Title: Intracellular metabolites (positive-mode HILIC) in human BT-474 breast cancer cells treated with FASN inhibitors

Human BT-474 breast cancer cells were exposed for 24 h to the fatty acid synthase (FASN) inhibitors TVB-2640 (denifanstat), TVB-3166 or cerulenin, or to DMSO vehicle. Cell extracts were analysed by targeted LC-MS/MS in positive ion mode. FASN condenses acetyl-CoA with malonyl-CoA to make long-chain fatty acids, so its substrates and downstream acyl-CoAs report on whether the enzyme is blocked. The study found that some commonly used FASN inhibitors do not reproduce this metabolic signature, and here cerulenin at this dose does not match the TVB compounds.

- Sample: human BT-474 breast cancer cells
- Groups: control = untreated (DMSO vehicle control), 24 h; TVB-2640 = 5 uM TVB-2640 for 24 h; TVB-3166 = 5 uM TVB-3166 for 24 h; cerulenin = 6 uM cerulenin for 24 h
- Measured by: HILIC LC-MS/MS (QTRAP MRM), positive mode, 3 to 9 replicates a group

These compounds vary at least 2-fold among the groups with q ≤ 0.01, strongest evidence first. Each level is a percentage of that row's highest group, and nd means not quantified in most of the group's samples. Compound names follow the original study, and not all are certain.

Malonyl-CoA: control = 3, TVB-2640 = 100, TVB-3166 = 59, cerulenin = 3; Myristoyl-CoA: control = 100, TVB-2640 = 10, TVB-3166 = 15, cerulenin = 81; Acetyl-CoA: control = 48, TVB-2640 = 100, TVB-3166 = 60, cerulenin = 53; NADH: control = 80, TVB-2640 = 37, TVB-3166 = 100, cerulenin = 74; CAR 18:2: control = 100, TVB-2640 = 54, TVB-3166 = 39, cerulenin = 92.

Malonyl-CoA is barely detectable in control and cerulenin-treated cells but rises sharply with TVB-2640 and TVB-3166. Acetyl-CoA is highest with TVB-2640, and myristoyl-CoA drops to a small fraction of control with both TVB compounds while staying high with cerulenin.